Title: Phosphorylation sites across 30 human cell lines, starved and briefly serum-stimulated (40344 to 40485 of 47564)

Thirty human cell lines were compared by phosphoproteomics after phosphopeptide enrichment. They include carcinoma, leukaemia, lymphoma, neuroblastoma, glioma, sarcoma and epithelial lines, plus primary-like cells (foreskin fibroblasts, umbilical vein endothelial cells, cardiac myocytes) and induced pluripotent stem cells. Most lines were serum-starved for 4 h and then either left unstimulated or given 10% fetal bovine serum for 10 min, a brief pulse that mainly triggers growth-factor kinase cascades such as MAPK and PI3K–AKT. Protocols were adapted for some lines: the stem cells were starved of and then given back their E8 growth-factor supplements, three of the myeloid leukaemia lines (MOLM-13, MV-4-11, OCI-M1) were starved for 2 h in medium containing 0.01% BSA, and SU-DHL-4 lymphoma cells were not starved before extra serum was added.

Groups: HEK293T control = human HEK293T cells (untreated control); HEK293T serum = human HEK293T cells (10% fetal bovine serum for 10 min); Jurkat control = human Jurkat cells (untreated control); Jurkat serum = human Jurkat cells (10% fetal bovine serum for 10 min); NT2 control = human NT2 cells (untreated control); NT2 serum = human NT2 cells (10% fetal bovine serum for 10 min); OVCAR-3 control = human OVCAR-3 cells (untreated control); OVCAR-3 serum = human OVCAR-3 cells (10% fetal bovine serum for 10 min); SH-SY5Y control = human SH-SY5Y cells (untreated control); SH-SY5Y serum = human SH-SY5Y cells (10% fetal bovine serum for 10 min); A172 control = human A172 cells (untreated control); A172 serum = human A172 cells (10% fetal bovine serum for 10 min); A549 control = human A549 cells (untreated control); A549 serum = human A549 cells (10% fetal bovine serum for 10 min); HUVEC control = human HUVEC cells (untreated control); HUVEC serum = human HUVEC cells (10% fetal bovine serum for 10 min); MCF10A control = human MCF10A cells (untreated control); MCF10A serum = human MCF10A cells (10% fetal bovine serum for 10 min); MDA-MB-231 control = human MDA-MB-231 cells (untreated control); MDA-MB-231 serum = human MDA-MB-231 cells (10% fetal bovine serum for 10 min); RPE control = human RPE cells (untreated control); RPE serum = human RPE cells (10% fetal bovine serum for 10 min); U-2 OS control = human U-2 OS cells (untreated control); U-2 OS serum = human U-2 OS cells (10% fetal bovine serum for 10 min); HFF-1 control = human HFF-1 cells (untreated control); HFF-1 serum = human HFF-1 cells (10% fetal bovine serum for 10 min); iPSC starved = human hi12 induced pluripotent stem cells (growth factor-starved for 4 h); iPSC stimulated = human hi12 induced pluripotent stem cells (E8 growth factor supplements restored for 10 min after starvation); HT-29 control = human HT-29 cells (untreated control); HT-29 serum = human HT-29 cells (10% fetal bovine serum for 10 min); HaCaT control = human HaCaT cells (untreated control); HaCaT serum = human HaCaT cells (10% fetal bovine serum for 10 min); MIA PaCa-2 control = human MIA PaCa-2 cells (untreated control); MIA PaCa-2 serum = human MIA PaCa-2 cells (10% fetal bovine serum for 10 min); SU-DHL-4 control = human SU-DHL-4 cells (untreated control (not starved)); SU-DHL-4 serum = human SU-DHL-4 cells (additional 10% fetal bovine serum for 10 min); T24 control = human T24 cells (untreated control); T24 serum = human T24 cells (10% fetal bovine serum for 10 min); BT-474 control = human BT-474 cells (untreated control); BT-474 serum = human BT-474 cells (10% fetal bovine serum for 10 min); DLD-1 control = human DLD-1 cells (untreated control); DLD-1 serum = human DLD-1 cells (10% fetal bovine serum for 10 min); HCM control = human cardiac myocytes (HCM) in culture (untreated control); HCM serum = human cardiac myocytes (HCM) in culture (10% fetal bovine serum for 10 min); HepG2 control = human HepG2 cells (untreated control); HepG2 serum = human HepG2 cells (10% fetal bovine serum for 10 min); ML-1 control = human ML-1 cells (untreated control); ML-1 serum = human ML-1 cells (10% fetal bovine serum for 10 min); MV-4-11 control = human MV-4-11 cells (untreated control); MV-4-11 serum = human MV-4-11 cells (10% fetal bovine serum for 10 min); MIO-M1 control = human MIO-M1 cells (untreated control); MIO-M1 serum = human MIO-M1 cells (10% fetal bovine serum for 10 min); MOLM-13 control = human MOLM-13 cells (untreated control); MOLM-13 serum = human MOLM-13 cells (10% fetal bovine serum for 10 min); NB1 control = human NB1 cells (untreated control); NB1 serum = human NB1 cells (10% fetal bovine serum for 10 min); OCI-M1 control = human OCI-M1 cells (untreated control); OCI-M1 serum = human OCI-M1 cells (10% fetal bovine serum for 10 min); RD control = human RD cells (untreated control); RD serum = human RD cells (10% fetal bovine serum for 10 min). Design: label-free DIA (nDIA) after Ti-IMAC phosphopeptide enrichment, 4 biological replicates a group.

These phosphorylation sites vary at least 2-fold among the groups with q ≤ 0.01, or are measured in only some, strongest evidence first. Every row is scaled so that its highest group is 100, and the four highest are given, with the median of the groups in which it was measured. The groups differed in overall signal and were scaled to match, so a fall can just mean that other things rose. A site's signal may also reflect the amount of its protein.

gene_name,site,accession,protein_name,levels
PJA2,S308,O43164,E3 ubiquitin-protein ligase Praja-2,"Jurkat control (100), Jurkat serum (84), HEK293T control (59), iPSC starved (38), median of 12 (18)"
DOCK8,T3,Q8NF50,Dedicator of cytokinesis protein 8,"MV-4-11 control (100), MV-4-11 serum (62), MOLM-13 serum (52), MOLM-13 control (42), median of 8 (26)"
PRRX2,S91,Q99811,Paired mesoderm homeobox protein 2,"HFF-1 control (100), NB1 control (27), ML-1 control (23), HCM control (21), median of 8 (19)"
LASP1,T113,Q14847,LIM and SH3 domain protein 1,"BT-474 control (100), HCM control (93), HCM serum (63), BT-474 serum (59), median of 8 (54)"
SYK,S178,P43405,Tyrosine-protein kinase SYK,"SU-DHL-4 control (100), SU-DHL-4 serum (55), MV-4-11 control (6), MV-4-11 serum (4)"
CFAP410,T102,O43822,Cilia- and flagella-associated protein 410,"ML-1 control (100), ML-1 serum (67), RD control (24), RD serum (4)"
IRAG2,S447,Q12912,"Inositol 1,4,5-triphosphate receptor associated 2","SU-DHL-4 serum (100), SU-DHL-4 control (39), Jurkat control (39), Jurkat serum (4)"
ZNF451,S281,Q9Y4E5,E3 SUMO-protein ligase ZNF451,"SU-DHL-4 control (100), SU-DHL-4 serum (3)"
PTPN13,S1321,Q12923,Tyrosine-protein phosphatase non-receptor type 13,"iPSC stimulated (100), HaCaT control (16), iPSC starved (9), HaCaT serum (6)"
OSBPL8,S68,Q9BZF1,Oxysterol-binding protein-related protein 8,"Jurkat control (100), RPE serum (92), Jurkat serum (89), HCM serum (86), median of 60 (50)"
GAPVD1,Y460,Q14C86,GTPase-activating protein and VPS9 domain-containing protein 1,"MIA PaCa-2 control (100), HaCaT serum (91), MV-4-11 control (81), T24 serum (50), median of 16 (31)"
ERCC6,S1146,Q03468,DNA excision repair protein ERCC-6,"T24 serum (100), T24 control (7)"
HIVEP1,S476,P15822,Zinc finger protein 40,"HUVEC serum (100), HEK293T control (99), HUVEC control (97), OVCAR-3 control (80), median of 12 (40)"
BASP1,S40,P80723,Brain acid soluble protein 1,"SU-DHL-4 serum (100), SU-DHL-4 control (35), T24 serum (9), T24 control (8)"
FBXL4,S45,Q9UKA2,F-box/LRR-repeat protein 4,"HepG2 serum (100), MCF10A serum (50), NB1 serum (48), MCF10A control (43), median of 6 (43)"
HELZ,S1738,P42694,Probable helicase with zinc finger domain,"MCF10A serum (100), NT2 control (50), MCF10A control (31), BT-474 serum (30), median of 6 (30)"
AKAP1,S108,Q92667,"A-kinase anchor protein 1, mitochondrial","HCM serum (100), HCM control (4)"
ARHGEF28,S1598,Q8N1W1,Rho guanine nucleotide exchange factor 28,"HUVEC serum (100), RPE serum (96), MDA-MB-231 serum (81), HCM serum (68), median of 8 (59)"
OGDH,Y968,Q02218,2-oxoglutarate dehydrogenase complex component E1,"BT-474 control (100), BT-474 serum (5)"
MBP,S112,P02686,Myelin basic protein,"MOLM-13 serum (100), MOLM-13 control (71), MV-4-11 serum (39), MDA-MB-231 serum (19), median of 6 (19)"
AHNAK,S1158,Q09666,Neuroblast differentiation-associated protein AHNAK,"HFF-1 serum (100), HCM serum (38), A172 control (32), A172 serum (32), median of 12 (24)"
AHNAK2,S3330,Q8IVF2,Protein AHNAK2,"HFF-1 control (100), A172 control (80), A172 serum (26), HFF-1 serum (5)"
FOXI3,S287,A8MTJ6,Forkhead box protein I3,"NT2 serum (100), NT2 control (13)"
NEK1,S857,Q96PY6,Serine/threonine-protein kinase Nek1,"HCM control (100), HCM serum (7)"
TKT,T342,P29401,Transketolase,"HUVEC serum (100), HUVEC control (87), HEK293T control (35), NT2 control (29), median of 16 (13)"
ARHGEF7,Y620,Q14155,Rho guanine nucleotide exchange factor 7,"NB1 control (100), NB1 serum (69), HUVEC control (61), A172 control (58), median of 28 (32)"
HSP90AB1,Y211,P08238,Heat shock protein HSP 90-beta,"MV-4-11 serum (100), MV-4-11 control (55), RD control (27), MOLM-13 serum (12), median of 6 (12)"
TMEM176B,T264,Q3YBM2,Transmembrane protein 176B,"NB1 control (100), NB1 serum (3)"
DIXDC1,S211,Q155Q3,Dixin,"NB1 control (100), RPE control (94), NB1 serum (89), HUVEC control (86), median of 12 (48)"
HJURP,S649,Q8NCD3,Holliday junction recognition protein,"U-2 OS serum (100), MV-4-11 serum (68), RD serum (47), RD control (39), median of 12 (15)"
RAD17,S81,O75943,Cell cycle checkpoint protein RAD17,"SU-DHL-4 control (100), SU-DHL-4 serum (79), MV-4-11 serum (14), MV-4-11 control (8)"
SENP7,T242,Q9BQF6,Sentrin-specific protease 7,"MCF10A control (100), MCF10A serum (4)"
YAF2,S179,Q8IY57,YY1-associated factor 2,"HaCaT control (100), HaCaT serum (74), SU-DHL-4 serum (69), T24 control (29), median of 6 (29)"
CKAP2L,T586,Q8IYA6,Cytoskeleton-associated protein 2-like,"T24 control (100), HepG2 serum (36), T24 serum (30), Jurkat serum (23), median of 18 (12)"
SRRM2,S2042,Q9UQ35,Serine/arginine repetitive matrix protein 2,"NT2 control (100), RD control (63), HEK293T control (58), MOLM-13 control (51), median of 26 (26)"
DNM1,S857,Q05193,Dynamin-1,"NB1 control (100), HEK293T control (91), NB1 serum (82), HFF-1 control (79), median of 16 (38)"
MAP6,S600,Q96JE9,Microtubule-associated protein 6,"HFF-1 serum (100), HFF-1 control (4)"
VCPIP1,S1119,Q96JH7,Deubiquitinating protein VCPIP1,"HCM control (100), HCM serum (77), HT-29 serum (17), HT-29 control (16), median of 6 (16)"
ARHGEF5,T794,Q12774,Rho guanine nucleotide exchange factor 5,"BT-474 serum (100), OVCAR-3 serum (72), BT-474 control (13), OVCAR-3 control (3)"
COG6,S83,Q9Y2V7,Conserved oligomeric Golgi complex subunit 6,"HUVEC control (100), MOLM-13 control (56), HCM control (53), OCI-M1 control (52), median of 22 (34)"
WDR62,S819,O43379,WD repeat-containing protein 62,"HT-29 serum (100), HT-29 control (6)"
ZYX,T179,Q15942,Zyxin,"OVCAR-3 control (100), OVCAR-3 serum (87), T24 serum (77), iPSC stimulated (36), median of 8 (30)"
PDE3A,T580,Q14432,"cGMP-inhibited 3',5'-cyclic phosphodiesterase 3A","ML-1 serum (100), ML-1 control (5)"
EVI5L,S685,Q96CN4,EVI5-like protein,"Jurkat serum (100), Jurkat control (63), MIA PaCa-2 control (19), NB1 serum (16), median of 6 (16)"
HLA-C,S357,P10321,"HLA class I histocompatibility antigen, C alpha chain","MIO-M1 control (100), MIO-M1 serum (80), HCM control (67), MCF10A control (33), median of 6 (33)"
NELFE,T274,P18615,Negative elongation factor E,"OCI-M1 serum (100), OCI-M1 control (62), ML-1 serum (32), ML-1 control (13), median of 8 (11)"
CLASP2,S1012,O75122,CLIP-associating protein 2,"U-2 OS control (100), U-2 OS serum (40), MIA PaCa-2 serum (19), MIA PaCa-2 control (3)"
LMO7,T913,Q8WWI1,LIM domain only protein 7,"T24 control (100), T24 serum (54), HT-29 control (52), HT-29 serum (51), median of 14 (27)"
EHBP1,S302,Q8NDI1,EH domain-binding protein 1,"HFF-1 control (100), MDA-MB-231 control (66), HFF-1 serum (27), iPSC starved (11), median of 6 (11)"
TMEM88,S145,Q6PEY1,Transmembrane protein 88,"RD control (100), RD serum (96), NT2 control (67), NT2 serum (58), median of 6 (58)"
DDX10,S606,Q13206,Probable ATP-dependent RNA helicase DDX10,"OCI-M1 control (100), HepG2 serum (17), A549 serum (15), OCI-M1 serum (14), median of 6 (14)"
NR3C2,S255,P08235,Mineralocorticoid receptor,"MDA-MB-231 control (100), MDA-MB-231 serum (70), HCM serum (62), SH-SY5Y control (20), median of 6 (20)"
MCM9,S571,Q9NXL9,DNA helicase MCM9,"ML-1 control (100), HCM control (81), HCM serum (73), ML-1 serum (59), median of 6 (59)"
MKX,T184,Q8IYA7,Homeobox protein Mohawk,"A172 serum (100), HFF-1 control (70), A172 control (29), HFF-1 serum (21), median of 6 (21)"
BRD7,S42,Q9NPI1,Bromodomain-containing protein 7,"OCI-M1 serum (100), OCI-M1 control (3)"
SATB2,S271,Q9UPW6,DNA-binding protein SATB2,"OCI-M1 control (100), OCI-M1 serum (89), MOLM-13 control (10), MOLM-13 serum (7)"
GPA33,S313,Q99795,Cell surface A33 antigen,"Jurkat control (100), HT-29 control (68), HT-29 serum (63), Jurkat serum (10)"
ADAR,S614,P55265,Double-stranded RNA-specific adenosine deaminase,"HepG2 serum (100), HT-29 serum (80), OCI-M1 control (58), Jurkat control (55), median of 12 (28)"
AP4E1,T73,Q9UPM8,AP-4 complex subunit epsilon-1,"HT-29 control (100), HT-29 serum (3)"
CCDC77,Y283,Q9BR77,Coiled-coil domain-containing protein 77,"OCI-M1 control (100), OCI-M1 serum (77), MOLM-13 control (25), MOLM-13 serum (13)"
ARHGEF7,S295,Q14155,Rho guanine nucleotide exchange factor 7,"HUVEC control (100), HUVEC serum (39), HepG2 control (19), A549 control (14), median of 10 (9)"
UBN1,T694,Q9NPG3,Ubinuclein-1,"U-2 OS control (100), U-2 OS serum (33), T24 control (28), T24 serum (4)"
USP9X,S588,Q93008,Ubiquitin carboxyl-terminal hydrolase 9X,"MIO-M1 serum (100), MIO-M1 control (85), iPSC stimulated (13), SU-DHL-4 serum (13), median of 6 (13)"
CCDC186,S387,Q7Z3E2,Coiled-coil domain-containing protein 186,"NB1 serum (100), NB1 control (72), NT2 control (17), NT2 serum (11)"
MRTFA,T158,Q969V6,Myocardin-related transcription factor A,"SH-SY5Y serum (100), SH-SY5Y control (4)"
GPR161,S429,Q8N6U8,G-protein coupled receptor 161,"HUVEC serum (100), HUVEC control (98), OVCAR-3 serum (72), MCF10A serum (39), median of 10 (19)"
ARHGAP5,T954,Q13017,Rho GTPase-activating protein 5,"SH-SY5Y control (100), SH-SY5Y serum (89), HepG2 control (49), HepG2 serum (22), median of 10 (11)"
TTBK1,S515,Q5TCY1,Tau-tubulin kinase 1,"NB1 control (100), NB1 serum (68), SH-SY5Y serum (20), SH-SY5Y control (17)"
ACADVL,S328,P49748,"Very long-chain specific acyl-CoA dehydrogenase, mitochondrial","OCI-M1 serum (100), OCI-M1 control (89), HFF-1 control (87), HCM serum (64), median of 12 (43)"
NDRG1,S319,Q92597,Protein NDRG1,"MCF10A control (100), HUVEC control (85), HepG2 serum (67), MOLM-13 serum (45), median of 10 (40)"
NUP98,S872,P52948,Nuclear pore complex protein Nup98-Nup96,"Jurkat serum (100), Jurkat control (5)"
ABI3,Y341,Q9P2A4,ABI gene family member 3,"U-2 OS serum (100), U-2 OS control (3)"
SRRM3,T116,A6NNA2,Serine/arginine repetitive matrix protein 3,"NB1 control (100), NB1 serum (98), SH-SY5Y serum (24), SH-SY5Y control (22)"
PDLIM2,T279,Q96JY6,PDZ and LIM domain protein 2,"HaCaT serum (100), MCF10A serum (87), HaCaT control (18), MCF10A control (7)"
UBTF,S138,P17480,Nucleolar transcription factor 1,"Jurkat serum (100), Jurkat control (98), OCI-M1 serum (66), OCI-M1 control (45), median of 8 (15)"
MAST4,S2091,O15021,Microtubule-associated serine/threonine-protein kinase 4,"MCF10A serum (100), MCF10A control (43), HaCaT serum (9), HaCaT control (9)"
CHD2,S1795,O14647,Chromodomain-helicase-DNA-binding protein 2,"SH-SY5Y serum (100), NT2 serum (68), MCF10A control (54), NT2 control (47), median of 24 (22)"
LZIC,S173,Q8WZA0,Protein LZIC,"Jurkat control (100), HT-29 serum (90), HT-29 control (40), Jurkat serum (6)"
MLIP,S174,Q5VWP3,Muscular LMNA-interacting protein,"RD serum (100), RD control (96), HUVEC control (27), HUVEC serum (25)"
NR3C1,T288,P04150,Glucocorticoid receptor,"MIO-M1 serum (100), OCI-M1 control (91), HCM serum (89), MIO-M1 control (56), median of 10 (37)"
CEP152,S1589,O94986,Centrosomal protein of 152 kDa,"MIO-M1 control (100), MDA-MB-231 control (100), MIO-M1 serum (30), MDA-MB-231 serum (4)"
AMPH,T336,P49418,Amphiphysin,"U-2 OS serum (100), U-2 OS control (7)"
ATAD2,S21,Q6PL18,ATPase family AAA domain-containing protein 2,"MOLM-13 control (100), MOLM-13 serum (90), SU-DHL-4 control (19), SU-DHL-4 serum (16), median of 6 (16)"
EPB41L3,T462,Q9Y2J2,Band 4.1-like protein 3,"HEK293T control (100), HEK293T serum (3)"
ANKHD1,S740,Q8IWZ3,Ankyrin repeat and KH domain-containing protein 1,"MIA PaCa-2 serum (100), T24 control (93), OCI-M1 control (89), HaCaT serum (85), median of 32 (50)"
PARVB,Y116,Q9HBI1,Beta-parvin,"HEK293T control (100), HEK293T serum (88), SH-SY5Y serum (11), SH-SY5Y control (6)"
KMT2D,S1858,O14686,Histone-lysine N-methyltransferase 2D,"BT-474 serum (100), NT2 serum (88), SH-SY5Y serum (84), U-2 OS serum (83), median of 34 (40)"
RPS2,T292,P15880,Small ribosomal subunit protein uS5,"HEK293T control (100), HEK293T serum (5)"
NRK,S804,Q7Z2Y5,Nik-related protein kinase,"ML-1 serum (100), ML-1 control (3)"
SCAF11,T800,Q99590,Protein SCAF11,"OVCAR-3 serum (100), OVCAR-3 control (4)"
CTDP1,S841,Q9Y5B0,RNA polymerase II subunit A C-terminal domain phosphatase,"MIA PaCa-2 control (100), MIA PaCa-2 serum (66), MOLM-13 serum (51), T24 control (35), median of 8 (32)"
ATP2C1,Y446,P98194,Calcium-transporting ATPase type 2C member 1,"SU-DHL-4 serum (100), SU-DHL-4 control (99), MOLM-13 serum (10), MOLM-13 control (9)"
CRTC3,S135,Q6UUV7,CREB-regulated transcription coactivator 3,"HaCaT serum (100), Jurkat serum (96), MV-4-11 control (58), MOLM-13 serum (48), median of 8 (37)"
CCDC80,S503,Q76M96,Coiled-coil domain-containing protein 80,"RPE control (100), RPE serum (94), HFF-1 serum (35), HFF-1 control (32), median of 6 (32)"
PELP1,S417,Q8IZL8,"Proline-, glutamic acid- and leucine-rich protein 1","HepG2 control (100), HepG2 serum (62), RD serum (12), RD control (7)"
LBHD1,S280,Q9BQE6,LBH domain-containing protein 1,"MOLM-13 control (100), NB1 serum (15), MOLM-13 serum (10), NB1 control (3)"
ADCY9,S55,O60503,Adenylate cyclase type 9,"OVCAR-3 serum (100), NB1 serum (81), OVCAR-3 control (9), NB1 control (4)"
APBB2,T343,Q92870,Amyloid beta precursor protein binding family B member 2,"U-2 OS control (100), HUVEC serum (67), HUVEC control (31), U-2 OS serum (6)"
GGCT,S173,O75223,Gamma-glutamylcyclotransferase,"BT-474 serum (100), BT-474 control (98), MOLM-13 serum (96), MOLM-13 control (80), median of 6 (80)"
EGFR,Y998,P00533,Epidermal growth factor receptor,"MCF10A serum (100), MCF10A control (7)"
BCAS1,S386,O75363,Breast carcinoma-amplified sequence 1,"BT-474 control (100), BT-474 serum (6)"
MPHOSPH8,S188,Q99549,M-phase phosphoprotein 8,"Jurkat serum (100), MOLM-13 serum (98), MV-4-11 serum (79), MOLM-13 control (78), median of 14 (42)"
MACF1,S3259,Q9UPN3,"Microtubule-actin cross-linking factor 1, isoforms 1/2/3/4/5","HUVEC control (100), HUVEC serum (97), RD serum (41), RD control (36), median of 6 (36)"
SP100,S274,P23497,Nuclear autoantigen Sp-100,"OCI-M1 control (100), OCI-M1 serum (62), MV-4-11 control (48), RD control (9), median of 6 (9)"
PGD,S441,P52209,"6-phosphogluconate dehydrogenase, decarboxylating","MV-4-11 control (100), MV-4-11 serum (75), Jurkat control (23), Jurkat serum (7)"
FAM83B,T687,Q5T0W9,Protein FAM83B,"MCF10A control (100), HaCaT serum (79), MCF10A serum (77), HaCaT control (72), median of 10 (47)"
RBL2,S603,Q08999,Retinoblastoma-like protein 2,"HEK293T serum (100), MOLM-13 control (84), MOLM-13 serum (81), Jurkat serum (50), median of 8 (16)"
MCTP1,Y991,Q6DN14,Multiple C2 and transmembrane domain-containing protein 1,"OVCAR-3 control (100), HUVEC control (99), MCF10A control (68), HUVEC serum (46), median of 10 (26)"
GON4L,S1895,Q3T8J9,GON-4-like protein,"NT2 serum (100), HaCaT control (86), MOLM-13 control (64), HaCaT serum (56), median of 10 (42)"
IRAK3,S51,Q9Y616,Interleukin-1 receptor-associated kinase 3,"MOLM-13 serum (100), MOLM-13 control (3)"
CAMSAP3,S1100,Q9P1Y5,Calmodulin-regulated spectrin-associated protein 3,"BT-474 control (100), BT-474 serum (97), iPSC stimulated (27), iPSC starved (22), median of 6 (22)"
SYNCRIP,Y153,O60506,Heterogeneous nuclear ribonucleoprotein Q,"HUVEC control (100), HUVEC serum (69), NB1 serum (56), NB1 control (37), median of 8 (15)"
CAND1,S638,Q86VP6,Cullin-associated NEDD8-dissociated protein 1,"Jurkat control (100), Jurkat serum (80), OCI-M1 control (28), OCI-M1 serum (17), median of 6 (17)"
KIF2C,S621,Q99661,Kinesin-like protein KIF2C,"NT2 serum (100), iPSC stimulated (96), OCI-M1 serum (88), MOLM-13 serum (72), median of 12 (35)"
RASAL3,S857,Q86YV0,RAS protein activator like-3,"MOLM-13 serum (100), MOLM-13 control (90), MV-4-11 serum (68), MV-4-11 control (46), median of 8 (27)"
TFE3,S567,P19532,Transcription factor E3,"MIA PaCa-2 serum (100), MIA PaCa-2 control (94), T24 serum (75), T24 control (4)"
ERBIN,S660,Q96RT1,Erbin,"U-2 OS serum (100), Jurkat serum (64), Jurkat control (48), U-2 OS control (3)"
EEF2K,S477,O00418,Eukaryotic elongation factor 2 kinase,"T24 serum (100), HaCaT control (97), OVCAR-3 serum (70), T24 control (11), median of 6 (11)"
MAPK8IP3,S623,Q9UPT6,C-Jun-amino-terminal kinase-interacting protein 3,"NB1 serum (100), NB1 control (15), RD control (8), RD serum (5)"
NIN,Y261,Q8N4C6,Ninein,"SU-DHL-4 serum (100), HEK293T control (74), SU-DHL-4 control (70), MDA-MB-231 control (40), median of 10 (25)"
FLNC,T2419,Q14315,Filamin-C,"HFF-1 serum (100), MIO-M1 control (49), MIO-M1 serum (43), HFF-1 control (5)"
NAT10,S876,Q9H0A0,RNA cytidine acetyltransferase,"NB1 control (100), NB1 serum (79), SH-SY5Y control (30), RD control (25), median of 8 (22)"
HIP1R,S19,O75146,Huntingtin-interacting protein 1-related protein,"Jurkat control (100), SU-DHL-4 control (75), SU-DHL-4 serum (32), Jurkat serum (24), median of 6 (24)"
UTF1,S181,Q5T230,Undifferentiated embryonic cell transcription factor 1,"iPSC stimulated (100), iPSC starved (94), NT2 control (27), NT2 serum (7)"
NUP214,S699,P35658,Nuclear pore complex protein Nup214,"HepG2 serum (100), iPSC starved (98), HepG2 control (84), NT2 serum (68), median of 16 (25)"
KCNQ2,S803,O43526,Potassium voltage-gated channel subfamily KQT member 2,"NB1 serum (100), NB1 control (7)"
CHEK1,S468,O14757,Serine/threonine-protein kinase Chk1,"OCI-M1 control (100), HEK293T control (64), HEK293T serum (58), OCI-M1 serum (55), median of 8 (49)"
RITA1,T93,Q96K30,RBPJ-interacting and tubulin-associated protein 1,"HEK293T control (100), HEK293T serum (95), MIO-M1 control (55), iPSC starved (45), median of 8 (24)"
CEP131,S697,Q9UPN4,Centrosomal protein of 131 kDa,"T24 serum (100), T24 control (4)"
ERF,S405,P50548,ETS domain-containing transcription factor ERF,"U-2 OS serum (100), A549 serum (25), A549 control (6), U-2 OS control (3)"
RASAL2,S692,Q9UJF2,Ras GTPase-activating protein nGAP,"RPE control (100), HaCaT control (80), HaCaT serum (8), RPE serum (5)"
OFD1,S827,O75665,Centriole and centriolar satellite protein OFD1,"MOLM-13 control (100), OCI-M1 serum (58), A549 serum (54), MOLM-13 serum (53), median of 8 (23)"
DOCK2,S1791,Q92608,Dedicator of cytokinesis protein 2,"SU-DHL-4 control (100), SU-DHL-4 serum (88), Jurkat serum (44), MV-4-11 serum (34), median of 10 (32)"
SRSF5,S86,Q13243,Serine/arginine-rich splicing factor 5,"HEK293T control (100), HEK293T serum (91), DLD-1 serum (24), DLD-1 control (4)"
ATP10D,S979,Q9P241,Phospholipid-transporting ATPase VD,"OCI-M1 control (100), A172 control (94), MOLM-13 serum (66), HEK293T control (50), median of 12 (35)"
CASKIN1,S390,Q8WXD9,Caskin-1,"A172 serum (100), BT-474 control (67), A172 control (61), HEK293T serum (60), median of 8 (51)"
URI1,T8,O94763,Unconventional prefoldin RPB5 interactor 1,"OVCAR-3 serum (100), OVCAR-3 control (86), U-2 OS serum (46), Jurkat control (34), median of 6 (34)"
RIPK2,Y381,O43353,Receptor-interacting serine/threonine-protein kinase 2,"MOLM-13 serum (100), MOLM-13 control (88), SU-DHL-4 serum (37), OVCAR-3 serum (25), median of 12 (19)"
PPFIBP2,S324,Q8ND30,Liprin-beta-2,"BT-474 control (100), DLD-1 control (58), BT-474 serum (19), DLD-1 serum (9)"
CD300A,Y267,Q9UGN4,CMRF35-like molecule 8,"MOLM-13 control (100), MOLM-13 serum (54), MV-4-11 control (27), MV-4-11 serum (13)"
DLG1,S122,Q12959,Disks large homolog 1,"MOLM-13 serum (100), Jurkat serum (69), DLD-1 serum (45), Jurkat control (44), median of 14 (20)"
PLIN1,S130,O60240,Perilipin-1,"ML-1 control (100), ML-1 serum (77), MCF10A control (5), MCF10A serum (5)"